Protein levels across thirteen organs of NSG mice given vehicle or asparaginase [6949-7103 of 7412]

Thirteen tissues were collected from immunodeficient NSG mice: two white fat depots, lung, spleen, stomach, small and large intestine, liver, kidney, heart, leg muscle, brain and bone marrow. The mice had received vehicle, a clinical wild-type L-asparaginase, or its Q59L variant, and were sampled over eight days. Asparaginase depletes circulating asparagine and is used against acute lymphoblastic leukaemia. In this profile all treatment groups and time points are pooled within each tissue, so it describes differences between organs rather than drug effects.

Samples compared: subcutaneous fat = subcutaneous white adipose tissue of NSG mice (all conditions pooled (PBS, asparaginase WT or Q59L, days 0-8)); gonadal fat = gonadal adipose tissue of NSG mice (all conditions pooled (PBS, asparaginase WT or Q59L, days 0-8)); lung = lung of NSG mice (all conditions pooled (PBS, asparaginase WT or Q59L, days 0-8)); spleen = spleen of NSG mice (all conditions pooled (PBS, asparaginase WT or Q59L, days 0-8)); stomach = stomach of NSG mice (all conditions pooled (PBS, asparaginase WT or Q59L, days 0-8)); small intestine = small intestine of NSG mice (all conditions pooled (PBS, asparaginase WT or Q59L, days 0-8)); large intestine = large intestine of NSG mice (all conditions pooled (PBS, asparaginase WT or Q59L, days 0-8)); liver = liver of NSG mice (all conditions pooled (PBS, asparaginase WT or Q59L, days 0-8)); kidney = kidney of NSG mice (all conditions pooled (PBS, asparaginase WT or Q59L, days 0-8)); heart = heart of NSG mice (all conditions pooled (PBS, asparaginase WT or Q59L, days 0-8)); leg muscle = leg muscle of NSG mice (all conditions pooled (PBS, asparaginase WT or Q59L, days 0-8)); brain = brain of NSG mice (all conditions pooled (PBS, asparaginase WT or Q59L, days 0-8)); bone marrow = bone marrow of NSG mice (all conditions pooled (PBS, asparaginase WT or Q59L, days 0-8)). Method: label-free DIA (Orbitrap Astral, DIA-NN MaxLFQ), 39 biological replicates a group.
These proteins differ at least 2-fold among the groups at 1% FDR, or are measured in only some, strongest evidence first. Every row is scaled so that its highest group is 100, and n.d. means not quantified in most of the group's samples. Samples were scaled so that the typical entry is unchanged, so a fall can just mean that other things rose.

gene	accession	description	subcutaneous fat	gonadal fat	lung	spleen	stomach	small intestine	large intestine	liver	kidney	heart	leg muscle	brain	bone marrow
Zmym2	Q9CU65	Zinc finger MYM-type protein 2	n.d.	n.d.	100	85	81	63	82	45	51	n.d.	n.d.	78	76
Esf1	Q3V1V3	ESF1 homolog	n.d.	n.d.	n.d.	n.d.	41	100	47	72	n.d.	n.d.	n.d.	n.d.	n.d.
Lrrc4b	P0C192	Leucine-rich repeat-containing protein 4B	n.d.	n.d.	n.d.	n.d.	n.d.	n.d.	n.d.	n.d.	n.d.	100	n.d.	46	n.d.
Gpa33	Q9JKA5	Cell surface A33 antigen	n.d.	n.d.	n.d.	n.d.	32	76	100	n.d.	n.d.	n.d.	n.d.	n.d.	n.d.
Vma22	Q8VE99	Vacuolar ATPase assembly protein VMA22	69	69	49	70	59	n.d.	54	87	64	70	100	78	96
Naa30	Q8CES0	N-alpha-acetyltransferase 30	61	52	48	n.d.	53	n.d.	53	n.d.	n.d.	n.d.	n.d.	93	100
Mepce	Q8K3A9	7SK snRNA methylphosphate capping enzyme	50	49	64	63	55	63	100	85	76	67	n.d.	60	79
Urb1	Q571H0	Nucleolar pre-ribosomal-associated protein 1	n.d.	41	50	90	68	73	53	n.d.	n.d.	n.d.	n.d.	66	100
Synj2	Q9D2G5	Synaptojanin-2	n.d.	n.d.	46	n.d.	74	n.d.	77	n.d.	n.d.	n.d.	n.d.	100	n.d.
Vars2	Q3U2A8	Valine--tRNA ligase, mitochondrial	93	72	64	56	100	60	78	60	49	56	n.d.	78	49
Mgat5	Q8R4G6	Alpha-1,6-mannosylglycoprotein 6-beta-N-acetylglucosaminyltransferase A	n.d.	n.d.	73	62	62	80	100	n.d.	53	n.d.	n.d.	46	79
Pgap4	Q91YV9	GPI-N-acetylgalactosamine transferase PGAP4	n.d.	n.d.	n.d.	n.d.	100	n.d.	55	n.d.	n.d.	n.d.	n.d.	42	n.d.
R3hcc1	Q8BSI6	R3H and coiled-coil domain-containing protein 1	n.d.	100	n.d.	n.d.	n.d.	62	67	99	n.d.	n.d.	n.d.	88	48
Tfr2	Q9JKX3	Transferrin receptor protein 2	n.d.	n.d.	n.d.	46	n.d.	n.d.	n.d.	100	n.d.	n.d.	n.d.	n.d.	57
Ankrd52	Q8BTI7	Serine/threonine-protein phosphatase 6 regulatory ankyrin repeat subunit C	n.d.	n.d.	n.d.	n.d.	72	n.d.	66	n.d.	n.d.	n.d.	n.d.	39	100
Ercc3	P49135	General transcription and DNA repair factor IIH helicase/translocase subunit XPB	62	66	60	100	64	88	84	66	n.d.	n.d.	n.d.	48	91
Robo1	O89026	Roundabout homolog 1	n.d.	n.d.	45	n.d.	56	n.d.	50	n.d.	n.d.	n.d.	n.d.	100	n.d.
Fads1	Q920L1	Acyl-CoA (8-3)-desaturase	74	66	59	57	75	n.d.	n.d.	100	n.d.	n.d.	n.d.	97	49
Fam171a1	A2ATK9	Family with sequence similarity 171, member A1	48	53	100	69	n.d.	n.d.	n.d.	n.d.	55	n.d.	n.d.	83	n.d.
Adgrg3	Q8R0T6	Adhesion G protein-coupled receptor G3	n.d.	n.d.	n.d.	n.d.	n.d.	53	46	n.d.	n.d.	n.d.	n.d.	n.d.	100
Ipcef1	Q5DU31	Interactor protein for cytohesin exchange factors 1	n.d.	n.d.	n.d.	n.d.	n.d.	n.d.	n.d.	n.d.	n.d.	n.d.	n.d.	100	49
Adrb3	P25962	Beta-3 adrenergic receptor	67	100	n.d.	n.d.	n.d.	n.d.	n.d.	n.d.	n.d.	n.d.	n.d.	n.d.	n.d.
Kcnj16	Q9Z307	Inward rectifier potassium channel 16	n.d.	n.d.	n.d.	33	38	n.d.	n.d.	n.d.	100	n.d.	n.d.	58	n.d.
Myo5c	E9Q1F5	Unconventional myosin-Va	n.d.	n.d.	68	n.d.	100	36	54	n.d.	n.d.	n.d.	n.d.	n.d.	n.d.
Incenp	Q9WU62	Inner centromere protein	n.d.	n.d.	n.d.	99	n.d.	n.d.	44	n.d.	n.d.	n.d.	n.d.	n.d.	100
Scaf4	Q7TSH6	SR-related and CTD-associated factor 4	n.d.	n.d.	59	64	n.d.	100	49	63	66	n.d.	n.d.	43	99
Hspb3	Q9QZ57	Heat shock protein beta-3	n.d.	n.d.	n.d.	n.d.	n.d.	n.d.	n.d.	n.d.	n.d.	73	100	n.d.	n.d.
Aspdh	Q9DCQ2	Aspartate dehydrogenase domain-containing protein	n.d.	n.d.	n.d.	n.d.	n.d.	n.d.	n.d.	100	64	n.d.	n.d.	n.d.	n.d.
Garnl3	Q3V0G7	GTPase-activating Rap/Ran-GAP domain-like protein 3	n.d.	n.d.	n.d.	n.d.	n.d.	n.d.	27	n.d.	n.d.	n.d.	n.d.	100	n.d.
Nsmce3	Q9CPR8	Non-structural maintenance of chromosomes element 3 homolog	n.d.	n.d.	n.d.	65	n.d.	n.d.	n.d.	n.d.	n.d.	n.d.	n.d.	46	100
Dnajb14	Q149L6	DnaJ homolog subfamily B member 14	n.d.	n.d.	n.d.	n.d.	64	43	n.d.	n.d.	n.d.	n.d.	n.d.	100	n.d.
Myo9a	Q8C170	Unconventional myosin-IXa	n.d.	n.d.	86	100	46	n.d.	39	n.d.	n.d.	n.d.	n.d.	85	60
Cdkal1	Q91WE6	Threonylcarbamoyladenosine tRNA methylthiotransferase	n.d.	97	80	80	100	99	68	78	84	n.d.	n.d.	47	81
Parn	Q8VDG3	Poly(A)-specific ribonuclease PARN	n.d.	57	82	100	51	n.d.	66	46	n.d.	n.d.	n.d.	n.d.	93
Chd7	A2AJK6	Chromodomain-helicase-DNA-binding protein 7	n.d.	n.d.	45	n.d.	n.d.	n.d.	100	n.d.	n.d.	n.d.	n.d.	n.d.	n.d.
Swi5	Q8K3D3	DNA repair protein SWI5 homolog	72	61	52	n.d.	39	n.d.	63	80	76	n.d.	n.d.	57	100
Mrpl33	Q9CQP0	Large ribosomal subunit protein bL33m	n.d.	n.d.	n.d.	39	n.d.	n.d.	36	59	n.d.	100	n.d.	35	n.d.
Slc17a2	Q5SZA1	Sodium-dependent phosphate transport protein 3	n.d.	n.d.	n.d.	100	n.d.	n.d.	n.d.	44	n.d.	n.d.	n.d.	n.d.	75
Chaf1a	Q9QWF0	Chromatin assembly factor 1 subunit A	n.d.	n.d.	n.d.	100	n.d.	n.d.	43	n.d.	n.d.	n.d.	n.d.	n.d.	100
Suds3	Q8BR65	Sin3 histone deacetylase corepressor complex component SDS3	n.d.	49	54	79	57	100	71	n.d.	62	n.d.	n.d.	n.d.	79
Usp48	Q3V0C5	Ubiquitin carboxyl-terminal hydrolase 48	n.d.	49	n.d.	100	79	n.d.	55	n.d.	n.d.	n.d.	n.d.	53	96
Hdac5	Q9Z2V6	Histone deacetylase 5	67	65	59	54	54	n.d.	46	64	61	57	n.d.	100	49
Nktr	P30415	NK-tumor recognition protein	n.d.	n.d.	48	70	n.d.	n.d.	72	71	67	n.d.	n.d.	n.d.	100
Gemin6	Q9CX53	Gem-associated protein 6	47	56	54	76	49	100	92	47	81	n.d.	n.d.	66	69
Qsox2	Q3TMX7	Sulfhydryl oxidase 2	63	n.d.	94	51	100	61	61	n.d.	n.d.	n.d.	n.d.	48	n.d.
Bltp3a	B2KF50	Bridge-like lipid transfer protein family member 3A	72	64	49	57	71	n.d.	48	62	54	n.d.	n.d.	100	49
Fam117b	Q3U3E2	Protein FAM117B	n.d.	n.d.	46	n.d.	n.d.	50	70	n.d.	n.d.	n.d.	n.d.	100	n.d.
Fcgbpl1	E9PVG8	Mucin-2	n.d.	n.d.	n.d.	n.d.	n.d.	n.d.	n.d.	n.d.	n.d.	n.d.	100	n.d.	26
Rsrc2	A2RTL5	Arginine/serine-rich coiled-coil protein 2	80	43	52	n.d.	57	53	68	75	77	n.d.	n.d.	81	100
Slc12a6	Q924N4	Solute carrier family 12 member 6	n.d.	n.d.	58	70	51	76	47	n.d.	71	n.d.	n.d.	100	n.d.
Tmem41a	Q9D8U2	Transmembrane protein 41A	n.d.	n.d.	100	n.d.	46	n.d.	n.d.	n.d.	n.d.	n.d.	n.d.	76	n.d.
Brca2	P97929	Breast cancer type 2 susceptibility protein homolog	n.d.	n.d.	n.d.	n.d.	n.d.	100	46	n.d.	n.d.	n.d.	n.d.	n.d.	n.d.
Ddx59	Q9DBN9	Probable ATP-dependent RNA helicase DDX59	n.d.	n.d.	n.d.	100	68	n.d.	n.d.	n.d.	n.d.	n.d.	n.d.	46	88
H1f10	A0A991ENW0	H1.10 linker histone	81	99	51	47	47	n.d.	60	n.d.	n.d.	n.d.	n.d.	100	59
Prkch	P23298	Protein kinase C eta type	62	n.d.	100	46	57	n.d.	n.d.	n.d.	n.d.	n.d.	n.d.	n.d.	n.d.
Cnot8	Q9D8X5	CCR4-NOT transcription complex subunit 8	n.d.	49	n.d.	100	61	n.d.	62	n.d.	n.d.	n.d.	n.d.	n.d.	96
Trak2	Q6P9N8	Trafficking protein, kinesin binding 2	n.d.	n.d.	n.d.	73	n.d.	n.d.	n.d.	n.d.	95	100	n.d.	49	64
Pdcd11	Q6NS46	Protein RRP5 homolog	68	60	59	78	78	98	65	100	56	n.d.	n.d.	46	79
Cyth2	P63034	Cytohesin-2	n.d.	n.d.	100	n.d.	78	n.d.	60	n.d.	69	n.d.	n.d.	97	44
Tdp2	Q9JJX7	Tyrosyl-DNA phosphodiesterase 2	n.d.	n.d.	n.d.	56	n.d.	100	56	75	49	n.d.	n.d.	61	61
Armcx2	Q6A058	Armadillo repeat-containing X-linked protein 2	n.d.	n.d.	44	61	57	n.d.	40	n.d.	n.d.	n.d.	n.d.	100	n.d.
Cass4	Q08EC4	Cas scaffolding protein family member 4	n.d.	n.d.	45	100	n.d.	n.d.	n.d.	n.d.	n.d.	n.d.	n.d.	n.d.	96
Dnttip2	Q8R2M2	Deoxynucleotidyltransferase terminal-interacting protein 2	94	78	100	49	91	95	90	100	73	77	n.d.	51	59
Mamdc2	Q8CG85	MAM domain-containing protein 2	n.d.	n.d.	100	n.d.	69	n.d.	43	n.d.	n.d.	n.d.	n.d.	n.d.	n.d.
Eif1ad	Q3THJ3	Probable RNA-binding protein EIF1AD	n.d.	47	n.d.	66	54	100	51	67	79	n.d.	n.d.	66	80
Rrp7a	Q9D1C9	Ribosomal RNA-processing protein 7 homolog A	n.d.	44	46	69	43	100	59	68	n.d.	n.d.	n.d.	n.d.	65
Bbs1	Q3V3N7	BBSome complex member BBS1	n.d.	49	65	n.d.	54	n.d.	n.d.	n.d.	n.d.	n.d.	n.d.	100	n.d.
Celf1	P28659	CUGBP Elav-like family member 1	63	50	49	76	60	74	79	74	67	75	100	71	72
Vav2	Q60992	Guanine nucleotide exchange factor VAV2	n.d.	n.d.	46	100	n.d.	n.d.	n.d.	n.d.	n.d.	n.d.	n.d.	n.d.	56
Dnal1	Q05A62	Dynein axonemal light chain 1	n.d.	n.d.	38	n.d.	n.d.	n.d.	n.d.	n.d.	n.d.	n.d.	n.d.	100	n.d.
Tent4b	Q68ED3	Terminal nucleotidyltransferase 4B	n.d.	n.d.	n.d.	n.d.	n.d.	n.d.	n.d.	100	39	n.d.	n.d.	n.d.	n.d.
Bcor	Q8CGN4	BCL-6 corepressor	n.d.	n.d.	n.d.	90	n.d.	n.d.	42	66	74	n.d.	n.d.	n.d.	100
Fam3b	Q9D309	Protein FAM3B	n.d.	n.d.	n.d.	n.d.	62	31	100	n.d.	n.d.	n.d.	n.d.	n.d.	n.d.
Slc39a4	Q78IQ7	Zinc transporter ZIP4	n.d.	n.d.	100	n.d.	n.d.	n.d.	39	60	n.d.	n.d.	n.d.	n.d.	n.d.
C2cd4c	Q5HZI2	C2 calcium-dependent domain-containing protein 4C	n.d.	n.d.	n.d.	n.d.	n.d.	n.d.	28	n.d.	n.d.	n.d.	n.d.	100	n.d.
Rpusd4	Q9CWX4	Pseudouridylate synthase RPUSD4, mitochondrial	n.d.	n.d.	n.d.	44	56	46	72	n.d.	63	100	n.d.	54	n.d.
Dmac2	Q9D7K5	Distal membrane-arm assembly complex protein 2	n.d.	n.d.	n.d.	n.d.	n.d.	n.d.	50	n.d.	100	91	n.d.	43	n.d.
Map3k7	Q62073	Mitogen-activated protein kinase kinase kinase 7	67	66	45	82	69	70	59	100	74	n.d.	n.d.	72	74
Slc26a3	Q9WVC8	Chloride anion exchanger	n.d.	n.d.	n.d.	n.d.	n.d.	34	100	n.d.	n.d.	n.d.	n.d.	n.d.	n.d.
Gramd2b	Q6PEM6	GRAM domain-containing protein 2B	n.d.	n.d.	n.d.	n.d.	100	n.d.	64	86	n.d.	n.d.	n.d.	36	n.d.
Ccdc97	Q9DBT3	Coiled-coil domain-containing protein 97	n.d.	n.d.	n.d.	43	n.d.	100	n.d.	n.d.	n.d.	n.d.	n.d.	38	n.d.
Hecw2	Q6I6G8	E3 ubiquitin-protein ligase HECW2	n.d.	n.d.	22	n.d.	n.d.	n.d.	n.d.	n.d.	52	n.d.	n.d.	100	n.d.
Entpd6	Q3U0P5	Ectonucleoside triphosphate diphosphohydrolase 6	n.d.	54	n.d.	n.d.	72	n.d.	100	n.d.	n.d.	n.d.	n.d.	50	n.d.
Nod1	Q8BHB0	Nucleotide-binding oligomerization domain-containing protein 1	58	58	100	66	n.d.	n.d.	42	n.d.	n.d.	n.d.	n.d.	n.d.	n.d.
Ring1	O35730	E3 ubiquitin-protein ligase RING1	n.d.	n.d.	77	73	71	n.d.	73	100	80	n.d.	n.d.	45	n.d.
Cldn15	Q9Z0S5	Claudin-15	42	58	43	n.d.	n.d.	76	100	n.d.	n.d.	n.d.	n.d.	n.d.	n.d.
Steap2	Q8BWB6	Metalloreductase STEAP2	n.d.	n.d.	n.d.	n.d.	n.d.	n.d.	n.d.	n.d.	35	n.d.	n.d.	100	n.d.
Prom2	Q3UUY6	Prominin-2	n.d.	n.d.	n.d.	n.d.	100	n.d.	n.d.	n.d.	35	n.d.	n.d.	n.d.	n.d.
Mapkap1	Q8BKH7	Target of rapamycin complex 2 subunit MAPKAP1	48	56	58	68	60	n.d.	58	100	n.d.	n.d.	n.d.	79	n.d.
Atp6v0d2	Q80SY3	V-type proton ATPase subunit d 2	n.d.	n.d.	50	n.d.	n.d.	n.d.	n.d.	n.d.	100	n.d.	n.d.	n.d.	52
Ikbke	Q9R0T8	Inhibitor of nuclear factor kappa-B kinase subunit epsilon	n.d.	n.d.	n.d.	83	n.d.	n.d.	44	n.d.	n.d.	n.d.	n.d.	n.d.	100
Capn9	Q9D805	Calpain-9	n.d.	n.d.	n.d.	n.d.	100	n.d.	42	n.d.	n.d.	n.d.	n.d.	n.d.	n.d.
Abcc6	Q9R1S7	ATP-binding cassette sub-family C member 6	n.d.	n.d.	n.d.	n.d.	n.d.	n.d.	n.d.	100	34	n.d.	n.d.	n.d.	n.d.
Rabgap1l	A6H6A9	Rab GTPase-activating protein 1-like	41	47	65	74	61	75	55	50	68	63	n.d.	100	69
Taf6l	Q8R2K4	TAF6-like RNA polymerase II p300/CBP-associated factor-associated factor 65 kDa subunit 6L	n.d.	n.d.	100	93	55	n.d.	48	n.d.	n.d.	n.d.	n.d.	50	96
Q3TQI7	Q3TQI7	Splicing factor C9orf78 homolog	n.d.	n.d.	45	n.d.	n.d.	100	n.d.	84	87	n.d.	n.d.	64	n.d.
Hgd	O09173	Homogentisate 1,2-dioxygenase	n.d.	n.d.	n.d.	n.d.	n.d.	n.d.	n.d.	100	76	n.d.	n.d.	n.d.	n.d.
Taf7	Q9R1C0	Transcription initiation factor TFIID subunit 7	n.d.	45	n.d.	n.d.	n.d.	n.d.	59	100	67	77	n.d.	61	n.d.
Sytl1	Q99N80	Synaptotagmin-like protein 1	n.d.	n.d.	n.d.	n.d.	100	n.d.	62	n.d.	n.d.	n.d.	n.d.	n.d.	71
Ccdc174	Q3U155	Coiled-coil domain-containing protein 174	n.d.	n.d.	n.d.	n.d.	n.d.	100	59	92	n.d.	n.d.	n.d.	47	n.d.
Plekho1	Q9JIY0	Pleckstrin homology domain-containing family O member 1	n.d.	n.d.	100	74	61	n.d.	49	n.d.	n.d.	n.d.	n.d.	45	n.d.
Ccdc88c	Q6VGS5	Protein Daple	n.d.	n.d.	n.d.	81	61	98	75	n.d.	n.d.	n.d.	n.d.	40	100
Klhl36	Q8R124	Kelch-like protein 36	n.d.	n.d.	53	100	n.d.	n.d.	n.d.	n.d.	n.d.	n.d.	n.d.	40	50
Abl1	P00520	Tyrosine-protein kinase ABL1	n.d.	50	58	65	65	n.d.	57	n.d.	50	n.d.	n.d.	100	n.d.
Sft2d2	Q8VD57	Vesicle transport protein SFT2B	n.d.	n.d.	81	56	100	n.d.	69	n.d.	88	n.d.	n.d.	43	53
Prmt7	Q922X9	Protein arginine N-methyltransferase 7	n.d.	n.d.	n.d.	93	n.d.	n.d.	50	n.d.	n.d.	n.d.	n.d.	79	100
Dnttip1	Q99LB0	Deoxynucleotidyltransferase terminal-interacting protein 1	77	91	84	80	n.d.	n.d.	94	n.d.	n.d.	n.d.	n.d.	89	100
Dact3	Q0PHV7	Dapper homolog 3	n.d.	n.d.	48	n.d.	56	n.d.	50	n.d.	n.d.	n.d.	n.d.	100	n.d.
Baz1a	O88379	Bromodomain adjacent to zinc finger domain protein 1A	n.d.	n.d.	80	75	n.d.	47	55	n.d.	n.d.	n.d.	n.d.	n.d.	100
Rc3h1	Q4VGL6	Roquin-1	75	55	100	75	50	75	49	67	89	n.d.	n.d.	50	76
Utp6	Q8VCY6	U3 small nucleolar RNA-associated protein 6 homolog	61	65	62	63	83	100	79	60	n.d.	n.d.	n.d.	45	65
Pop4	Q9CR08	Ribonuclease P protein subunit p29	n.d.	n.d.	n.d.	100	n.d.	n.d.	n.d.	n.d.	n.d.	n.d.	n.d.	44	n.d.
mt-Nd2	P03893	NADH-ubiquinone oxidoreductase chain 2	n.d.	n.d.	n.d.	n.d.	40	n.d.	n.d.	n.d.	n.d.	100	n.d.	n.d.	n.d.
Pum1	Q80U78	Pumilio homolog 1	69	63	69	77	63	100	72	64	69	50	n.d.	76	70
Prdm10	Q3UTQ7	PR domain zinc finger protein 10	n.d.	n.d.	n.d.	n.d.	n.d.	100	49	n.d.	n.d.	n.d.	n.d.	n.d.	77
Brd1	G5E8P1	Bromodomain-containing protein 1	n.d.	n.d.	84	95	58	n.d.	47	n.d.	n.d.	n.d.	n.d.	44	100
Abcc2	Q8VI47	ATP-binding cassette sub-family C member 2	n.d.	n.d.	n.d.	n.d.	n.d.	48	n.d.	100	72	n.d.	n.d.	n.d.	n.d.
Thsd7a	Q69ZU6	Thrombospondin type-1 domain-containing protein 7A	n.d.	n.d.	46	n.d.	n.d.	n.d.	n.d.	n.d.	n.d.	n.d.	n.d.	100	n.d.
Anks1b	Q8BIZ1	Ankyrin repeat and sterile alpha motif domain-containing protein 1B	n.d.	n.d.	n.d.	40	n.d.	n.d.	n.d.	n.d.	n.d.	n.d.	n.d.	100	40
Srgap1	Q91Z69	SLIT-ROBO Rho GTPase-activating protein 1	n.d.	n.d.	41	n.d.	n.d.	n.d.	52	n.d.	n.d.	n.d.	n.d.	100	n.d.
Trim38	Q5SZ99	E3 ubiquitin-protein ligase TRIM38	n.d.	n.d.	n.d.	n.d.	42	100	n.d.	n.d.	n.d.	n.d.	n.d.	n.d.	n.d.
Rreb1	Q3UH06	Ras-responsive element-binding protein 1	n.d.	47	47	72	39	100	51	51	69	n.d.	n.d.	n.d.	63
Nectin4	Q8R007	Nectin-4	n.d.	n.d.	37	n.d.	100	n.d.	58	n.d.	n.d.	n.d.	n.d.	n.d.	n.d.
Rab17	P35292	Ras-related protein Rab-17	n.d.	n.d.	n.d.	n.d.	51	55	48	50	100	n.d.	n.d.	n.d.	n.d.
Cct6b	Q61390	T-complex protein 1 subunit zeta-2	75	64	87	n.d.	54	49	52	62	95	100	47	n.d.	n.d.
Q922M7	Q922M7	Ashwin	n.d.	74	56	46	n.d.	100	56	n.d.	64	n.d.	n.d.	64	n.d.
Psmg1	Q9JK23	Proteasome assembly chaperone 1	60	64	52	61	64	100	75	50	69	n.d.	n.d.	46	71
Uimc1	Q5U5Q9	BRCA1-A complex subunit RAP80	n.d.	n.d.	48	100	56	n.d.	54	n.d.	55	n.d.	n.d.	n.d.	83
Ago3	Q8CJF9	Protein argonaute-3	50	57	65	65	59	n.d.	57	47	n.d.	100	n.d.	82	n.d.
Hltf	Q6PCN7	Helicase-like transcription factor	n.d.	n.d.	68	100	87	n.d.	83	n.d.	n.d.	n.d.	n.d.	49	74
Syngap1	F6SEU4	Ras/Rap GTPase-activating protein SynGAP	n.d.	n.d.	27	n.d.	n.d.	n.d.	n.d.	n.d.	n.d.	n.d.	n.d.	100	n.d.
Tab2	Q99K90	TGF-beta-activated kinase 1 and MAP3K7-binding protein 2	n.d.	44	57	n.d.	n.d.	100	62	95	66	n.d.	n.d.	n.d.	n.d.
Dennd2b	Q924W7	DENN domain-containing protein 2B	n.d.	n.d.	94	100	81	n.d.	49	55	n.d.	n.d.	n.d.	n.d.	n.d.
Eral1	Q9CZU4	GTPase Era, mitochondrial	80	77	n.d.	n.d.	63	n.d.	62	100	75	72	n.d.	49	n.d.
Taf2	Q8C176	Transcription initiation factor TFIID subunit 2	n.d.	n.d.	100	94	60	n.d.	n.d.	n.d.	n.d.	n.d.	n.d.	48	91
Fam83e	Q80XS7	Protein FAM83E	n.d.	n.d.	n.d.	n.d.	47	n.d.	100	n.d.	n.d.	n.d.	n.d.	n.d.	n.d.
Rgs12	Q8CGE9	Regulator of G-protein signaling 12	n.d.	51	100	77	49	n.d.	n.d.	n.d.	n.d.	n.d.	n.d.	99	48
Pde1c	Q64338	Dual specificity calcium/calmodulin-dependent 3',5'-cyclic nucleotide phosphodiesterase 1C	n.d.	n.d.	n.d.	n.d.	65	n.d.	47	n.d.	n.d.	100	n.d.	55	n.d.
Lsmem1	Q3UQS2	Leucine-rich single-pass membrane protein 1	n.d.	n.d.	n.d.	n.d.	n.d.	n.d.	n.d.	n.d.	n.d.	44	100	n.d.	n.d.
Carns1	Q6ZPS2	Carnosine synthase 1	n.d.	n.d.	n.d.	n.d.	n.d.	n.d.	n.d.	n.d.	n.d.	n.d.	100	36	n.d.
Phf6	Q9D4J7	PHD finger protein 6	n.d.	49	73	64	47	100	63	50	72	n.d.	n.d.	67	n.d.
Nat8l	Q3UGX3	N-acetylaspartate synthetase	66	50	n.d.	n.d.	n.d.	n.d.	n.d.	n.d.	n.d.	n.d.	n.d.	100	n.d.
FRRS1	Q8K385	Ferric-chelate reductase 1	n.d.	n.d.	n.d.	44	n.d.	n.d.	n.d.	n.d.	100	n.d.	n.d.	n.d.	98
Nab2	Q61127	NGFI-A-binding protein 2	59	61	49	55	100	n.d.	n.d.	n.d.	52	n.d.	n.d.	62	n.d.
Taf4	E9QAP7	TATA-box binding protein associated factor 4	87	68	100	67	61	77	51	58	n.d.	n.d.	n.d.	50	n.d.
Pcdh17	E9PXF0	Protocadherin 17	n.d.	n.d.	41	n.d.	n.d.	n.d.	n.d.	n.d.	55	n.d.	n.d.	100	n.d.
Szt2	A2A9C3	KICSTOR complex protein SZT2	n.d.	n.d.	100	54	48	n.d.	47	n.d.	n.d.	n.d.	n.d.	63	58
Glod5	Q9D8I3	Glyoxalase domain-containing protein 5	n.d.	n.d.	n.d.	n.d.	85	93	41	n.d.	100	n.d.	n.d.	n.d.	n.d.
Bmal1	Q9WTL8	Basic helix-loop-helix ARNT-like protein 1	n.d.	44	51	n.d.	n.d.	100	50	n.d.	n.d.	n.d.	n.d.	51	n.d.
Plscr4	P58196	Phospholipid scramblase 4	n.d.	n.d.	49	100	n.d.	n.d.	n.d.	n.d.	n.d.	n.d.	n.d.	n.d.	n.d.
Urb2	E9Q7L1	URB2 ribosome biogenesis 2 homolog (S. cerevisiae)	n.d.	n.d.	57	70	76	n.d.	53	n.d.	n.d.	n.d.	n.d.	47	100
Col7a1	Q63870	Collagen alpha-1(VII) chain	n.d.	n.d.	25	n.d.	100	n.d.	n.d.	n.d.	n.d.	n.d.	n.d.	n.d.	n.d.
Marchf5	Q3KNM2	E3 ubiquitin-protein ligase MARCHF5	72	56	47	73	61	77	61	71	65	67	n.d.	100	60
Rtp4	Q9ER80	Receptor-transporting protein 4	100	43	n.d.	65	n.d.	n.d.	78	n.d.	n.d.	n.d.	n.d.	n.d.	n.d.
Bok	O35425	Bcl-2-related ovarian killer protein	n.d.	63	50	100	96	n.d.	76	n.d.	n.d.	n.d.	n.d.	76	n.d.